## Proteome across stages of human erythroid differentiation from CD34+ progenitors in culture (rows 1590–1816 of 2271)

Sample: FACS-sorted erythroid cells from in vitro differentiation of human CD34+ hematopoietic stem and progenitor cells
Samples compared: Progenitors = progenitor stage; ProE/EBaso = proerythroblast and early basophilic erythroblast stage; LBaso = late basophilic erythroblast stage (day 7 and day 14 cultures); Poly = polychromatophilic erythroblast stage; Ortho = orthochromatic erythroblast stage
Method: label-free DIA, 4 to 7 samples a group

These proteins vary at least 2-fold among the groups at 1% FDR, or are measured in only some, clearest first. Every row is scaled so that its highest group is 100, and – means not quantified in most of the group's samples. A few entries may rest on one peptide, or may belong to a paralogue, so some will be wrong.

| gene | Progenitors | ProE/EBaso | LBaso | Poly | Ortho |
| --- | --- | --- | --- | --- | --- |
| LUZP1 | 100 | 80 | 60 | 45 | – |
| ISCU | 47 | 58 | 57 | 61 | 100 |
| CNPY3 | 100 | 68 | 63 | 66 | 47 |
| CRAT | 44 | 52 | 60 | 89 | 100 |
| FCF1 | 100 | 98 | 84 | 55 | 49 |
| GIT2 | 100 | 55 | 49 | 47 | 20 |
| PMM1 | 46 | 70 | 80 | 100 | – |
| HM13 | 100 | 80 | 72 | 55 | 47 |
| RPL24 | 100 | 96 | 86 | 62 | 42 |
| MSRA | 100 | 54 | 47 | 43 | 43 |
| RELCH | 37 | 32 | 58 | 48 | 100 |
| MASTL | 87 | 100 | 96 | 73 | 24 |
| NOP16 | 100 | 94 | 75 | 50 | 41 |
| MSL3 | 96 | 100 | 96 | 34 | 35 |
| DYNLL2 | 60 | 48 | 44 | 83 | 100 |
| WDR81 | 47 | 50 | 52 | 70 | 100 |
| ACADVL | 50 | 54 | 57 | 83 | 100 |
| GATB | 96 | 100 | 89 | 59 | 42 |
| SCRN1 | 100 | 50 | 47 | 37 | 39 |
| PCYOX1 | 100 | 69 | 62 | 43 | – |
| SLC16A1 | 69 | 52 | 46 | 45 | 100 |
| CA8 | 43 | 64 | 71 | 100 | 100 |
| PSD4 | 100 | 48 | 41 | 36 | – |
| UTP25 | 43 | 45 | 39 | 35 | 100 |
| NUMA1 | 50 | 47 | 52 | 76 | 100 |
| MAPRE3 | 37 | 34 | 35 | 72 | 100 |
| TMT1A | 50 | 46 | 58 | 80 | 100 |
| PWP1 | 93 | 100 | 83 | 57 | 44 |
| TSPAN13 | 57 | 97 | 100 | 62 | 39 |
| OIP5 | 73 | 85 | 87 | 100 | 40 |
| DIMT1 | 100 | 92 | 87 | 51 | 46 |
| FLOT1 | 49 | 55 | 58 | 83 | 100 |
| IFT122 | 37 | 45 | 58 | 100 | – |
| HS2ST1 | 100 | 84 | 78 | 51 | 29 |
| RNF170 | 100 | 85 | 79 | 50 | 33 |
| GAS2L3 | 44 | 70 | 95 | 100 | – |
| ARPC5 | 100 | 50 | 51 | 57 | 73 |
| LDB1 | 69 | 94 | 100 | 94 | 50 |
| MRPL45 | 100 | 96 | 83 | 57 | 44 |
| SLC9A7 | 100 | 54 | 38 | – | – |
| TRAF6 | 42 | 54 | 67 | 75 | 100 |
| CBR4 | 35 | 47 | 46 | 86 | 100 |
| NT5DC2 | 100 | 78 | 65 | 35 | – |
| OGFOD1 | 90 | 100 | 85 | 56 | 39 |
| ZNHIT2 | 99 | 100 | 97 | 75 | 49 |
| MAP1LC3A | 42 | 90 | 100 | 98 | – |
| MRPS11 | 86 | 100 | 78 | 63 | 39 |
| NDRG1 | 100 | 36 | 25 | 39 | 39 |
| CCDC50 | 98 | 100 | 98 | 77 | 35 |
| NECTIN2 | 100 | 48 | 31 | – | – |
| KNL1 | 16 | 28 | 33 | 61 | 100 |
| SERPINH1 | 41 | 69 | 68 | 100 | 81 |
| MROH1 | 100 | 65 | 23 | 35 | – |
| NCAPH2 | 47 | 63 | 69 | 100 | 86 |
| CHTF8 | 100 | 99 | 90 | 87 | 46 |
| CCDC18 | 39 | 38 | 42 | 47 | 100 |
| DDX28 | 29 | 33 | 24 | 36 | 100 |
| EDC3 | 100 | 96 | 86 | 72 | 49 |
| STAT6 | 56 | 40 | 40 | 41 | 100 |
| UBR2 | 49 | 41 | 34 | 53 | 100 |
| ASPM | 39 | 75 | 92 | 100 | 66 |
| UNG | 100 | 68 | 40 | 23 | – |
| FCGRT | 44 | 100 | 92 | 85 | 36 |
| BAG3 | 80 | 100 | 91 | 48 | 36 |
| ATG2A | 36 | 31 | 56 | 61 | 100 |
| GFER | 50 | 58 | 70 | 100 | – |
| FNBP1L | 35 | 32 | 31 | 47 | 100 |
| RPAP1 | 100 | 88 | 88 | 56 | 49 |
| ZNF593 | 100 | 84 | 67 | 45 | 37 |
| RRP1B | 100 | 76 | 64 | 55 | 48 |
| NFATC1 | 100 | 9 | – | – | – |
| HLA-C | 100 | 84 | 76 | 35 | 33 |
| RPF1 | 100 | 93 | 79 | 48 | 45 |
| S1PR4 | 100 | 91 | 77 | 42 | 39 |
| HDDC3 | 44 | 48 | 47 | 65 | 100 |
| NAPEPLD | 28 | 35 | 47 | 54 | 100 |
| SERPINE2 | 100 | 22 | 33 | – | – |
| PLK1 | 48 | 59 | 87 | 100 | 89 |
| NOL9 | 100 | 88 | 77 | 72 | 40 |
| SUV39H1 | 42 | 55 | 71 | 100 | 63 |
| TBC1D20 | 31 | 39 | 47 | 66 | 100 |
| B3GALT6 | 100 | 73 | 38 | 31 | – |
| SBF1 | 44 | 39 | 50 | 84 | 100 |
| STK32C | 100 | 53 | 33 | – | – |
| PIK3R6 | 27 | 98 | 72 | 100 | 88 |
| SIL1 | 100 | 80 | 68 | 35 | – |
| MIS18A | 65 | 90 | 100 | 91 | 44 |
| DDX50 | 100 | 95 | 95 | 82 | 46 |
| PRKRA | 100 | 81 | 70 | 61 | 49 |
| TTC19 | 100 | 83 | 61 | 51 | 38 |
| MRPL15 | 91 | 100 | 90 | 63 | 45 |
| PCGF5 | 39 | 100 | 43 | 25 | 19 |
| ARHGAP22 | 100 | 24 | – | – | – |
| PRKRIP1 | 48 | 56 | 58 | 68 | 100 |
| WDR11 | 100 | 58 | 52 | 50 | 46 |
| USP22 | 100 | 75 | 58 | 38 | – |
| PPP4C | 39 | 41 | 42 | 53 | 100 |
| HMGN2 | 48 | 42 | 48 | 70 | 100 |
| PXMP4 | 40 | 66 | 90 | 100 | 46 |
| NRF1 | 43 | 46 | 56 | 100 | 76 |
| DBF4 | 26 | 50 | 54 | 100 | – |
| ITM2A | 100 | 69 | 60 | 48 | – |
| KIF20A | 52 | 75 | 91 | 100 | 49 |
| CTNNA1 | 58 | 100 | 90 | 72 | 40 |
| THNSL1 | 100 | 77 | 70 | 57 | 33 |
| SSX2IP | 37 | 59 | 61 | 75 | 100 |
| ZNF806 | 52 | 45 | 66 | 100 | 90 |
| HMGB3 | 49 | 55 | 54 | 70 | 100 |
| DHCR7 | 100 | 86 | 77 | 42 | 44 |
| COQ8B | 100 | 92 | 70 | 29 | – |
| WIPI2 | 41 | 43 | 50 | 66 | 100 |
| ZRSR2 | 48 | 50 | 53 | 93 | 100 |
| SERPINA3 | 19 | 51 | 38 | 57 | 100 |
| PPTC7 | 100 | 49 | 31 | – | – |
| RBM6 | 100 | 86 | 82 | 76 | 40 |
| IRF2BPL | 100 | 100 | 72 | 38 | – |
| RPL37A | 100 | 95 | 98 | 53 | 48 |
| CCND3 | 57 | 33 | 100 | 94 | 41 |
| TTC38 | 71 | 100 | 92 | 75 | 41 |
| SERPING1 | 48 | 66 | 81 | 100 | 84 |
| H2AC20 | 22 | 21 | 100 | 76 | 77 |
| AP1S2 | 100 | 37 | 44 | 44 | 44 |
| PDLIM7 | 100 | 55 | 51 | 46 | 48 |
| DGKZ | 100 | 46 | 42 | 41 | 55 |
| PEX14 | 95 | 100 | 84 | 82 | 45 |
| HSPB1 | 34 | 68 | 64 | 70 | 100 |
| INPP5K | 45 | 39 | 53 | 84 | 100 |
| GLTP | 100 | 66 | 60 | 55 | 41 |
| SHPK | 41 | 37 | 36 | 53 | 100 |
| REXO2 | 50 | 100 | 96 | 86 | 75 |
| SVBP | 48 | 38 | 39 | 80 | 100 |
| SEC24A | 100 | 93 | 91 | 69 | 41 |
| FADS1 | 90 | 100 | 84 | 49 | 25 |
| ELP4 | 95 | 100 | 94 | 74 | 45 |
| FDXR | 43 | 83 | 100 | 96 | 94 |
| ZSCAN2 | 27 | 32 | 50 | 100 | 97 |
| ALKBH5 | 48 | 66 | 67 | 93 | 100 |
| PCBD1 | 100 | 93 | 68 | 51 | 49 |
| NKTR | 100 | 87 | 85 | 39 | – |
| HEXB | 100 | 77 | 64 | 58 | 47 |
| PIEZO1 | 86 | 100 | 70 | 56 | 35 |
| CHURC1 | 100 | 94 | 69 | 39 | – |
| TCEAL1 | 100 | 82 | 57 | 39 | – |
| SLC35F6 | 59 | 52 | 35 | 43 | 100 |
| GPN1 | 94 | 100 | 96 | 72 | 40 |
| GNB1 | 100 | 70 | 60 | 48 | 60 |
| IRF2BP1 | 100 | 88 | 76 | 65 | 49 |
| ARPC1B | 100 | 61 | 55 | 44 | 40 |
| BCAS2 | 39 | 49 | 52 | 41 | 100 |
| POLR1F | 100 | 88 | 69 | 53 | 39 |
| WDR1 | 100 | 53 | 49 | 49 | 60 |
| ARPC2 | 100 | 50 | 50 | 57 | 67 |
| UBR1 | 46 | 72 | 92 | 100 | 91 |
| CDC42 | 100 | 53 | 49 | 47 | 61 |
| RALB | 100 | 74 | 74 | 54 | 48 |
| HNRNPA1L3 | 97 | 100 | 81 | 68 | 37 |
| PTPN7 | 100 | 63 | 55 | 49 | 53 |
| ORC1 | 48 | 59 | 66 | 80 | 100 |
| CIZ1 | 88 | 88 | 100 | 95 | 49 |
| RNF20 | 41 | 41 | 41 | 52 | 100 |
| DMXL1 | 49 | 49 | 69 | 87 | 100 |
| MYBL2 | 47 | 73 | 76 | 100 | – |
| DHX34 | 100 | 99 | 84 | 65 | 24 |
| TENT2 | 89 | 100 | 93 | 75 | 48 |
| AREL1 | 27 | 100 | 20 | – | – |
| TDRD7 | 100 | 70 | 83 | 21 | – |
| APOE | 36 | 50 | 38 | 48 | 100 |
| KANSL3 | 100 | 89 | 82 | 57 | 42 |
| TRIM26 | 100 | 66 | 56 | 40 | – |
| MTRR | 96 | 100 | 86 | 59 | 43 |
| HDAC6 | 44 | 43 | 51 | 71 | 100 |
| CNRIP1 | 77 | 100 | 95 | 49 | 43 |
| GOLPH3L | 100 | 97 | 91 | 72 | 40 |
| HAX1 | 100 | 74 | 78 | 77 | 31 |
| MARVELD2 | 33 | 100 | 95 | – | – |
| TGFBR1 | 100 | 92 | 68 | 31 | – |
| HOOK1 | 53 | 80 | 100 | 35 | – |
| SP4 | 39 | 44 | 47 | 70 | 100 |
| OSBPL2 | 34 | 50 | 55 | 65 | 100 |
| RNASE2 | 100 | 29 | – | – | – |
| NBEAL2 | 35 | 38 | 40 | 70 | 100 |
| BCKDHA | 100 | 90 | 80 | 70 | 41 |
| ZFAND6 | 74 | 65 | 63 | 49 | 100 |
| ACOX1 | 100 | 81 | 75 | 70 | 49 |
| ARRB2 | 52 | 41 | 44 | 69 | 100 |
| FADS3 | 100 | 85 | 34 | – | – |
| CBLL1 | 77 | 100 | 88 | 66 | 50 |
| RHBDD1 | 43 | 48 | 55 | 60 | 100 |
| CCDC91 | 38 | 38 | 49 | 66 | 100 |
| CD99 | 100 | 48 | 49 | 57 | 87 |
| AP4E1 | 43 | 58 | 73 | 82 | 100 |
| MNAT1 | 91 | 100 | 83 | 72 | 41 |
| AKR1C3 | 49 | 77 | 83 | 100 | 85 |
| APAF1 | 100 | 22 | – | – | – |
| METTL2B | 86 | 100 | 91 | 68 | 44 |
| AHNAK | 100 | 61 | 63 | 60 | 32 |
| NAGK | 63 | 49 | 60 | 76 | 100 |
| CHST2 | 20 | 41 | 92 | 100 | – |
| GNE | 87 | 91 | 100 | 77 | 47 |
| APOBEC3D | 84 | 68 | 100 | 22 | – |
| TPRKB | 100 | 85 | 71 | 55 | 49 |
| WASHC5 | 100 | 82 | 78 | 54 | 50 |
| QTRT1 | 88 | 100 | 87 | 61 | 46 |
| GTSE1 | 30 | 40 | 59 | 87 | 100 |
| CNN3 | 25 | 46 | 72 | 90 | 100 |
| SLC1A4 | 84 | 41 | 65 | 100 | 72 |
| ERAP2 | 100 | 53 | 50 | 41 | 43 |
| ADAM17 | 100 | 70 | 56 | 35 | – |
| PI4K2B | 47 | 74 | 82 | 99 | 100 |
| LBH | 44 | 56 | 58 | 95 | 100 |
| THUMPD3 | 77 | 93 | 100 | 91 | 36 |
| MFNG | 100 | 71 | 33 | – | – |
| CARS2 | 100 | 81 | 71 | 57 | 50 |
| SNTB1 | 100 | 99 | 97 | 96 | 29 |
| PLOD2 | 100 | 24 | – | – | – |
| MAX | 100 | 50 | 45 | 46 | 36 |
| ZBED4 | 100 | 71 | 38 | – | – |
| NEURL4 | 90 | 86 | 100 | 78 | 44 |
| TRABD | 100 | 75 | 67 | 48 | 34 |
| PHOSPHO1 | 42 | 33 | 46 | 69 | 100 |
| SEPHS2 | 100 | 66 | 51 | 29 | 27 |
| MAN1A2 | 100 | 79 | 69 | 36 | – |
| RAI1 | 48 | 46 | 47 | 56 | 100 |
| ESF1 | 40 | 44 | 36 | 28 | 100 |
| WDSUB1 | 100 | 100 | 93 | 30 | – |
| CDH1 | 50 | 100 | 83 | 70 | 41 |
| COMMD9 | 100 | 74 | 59 | 53 | 41 |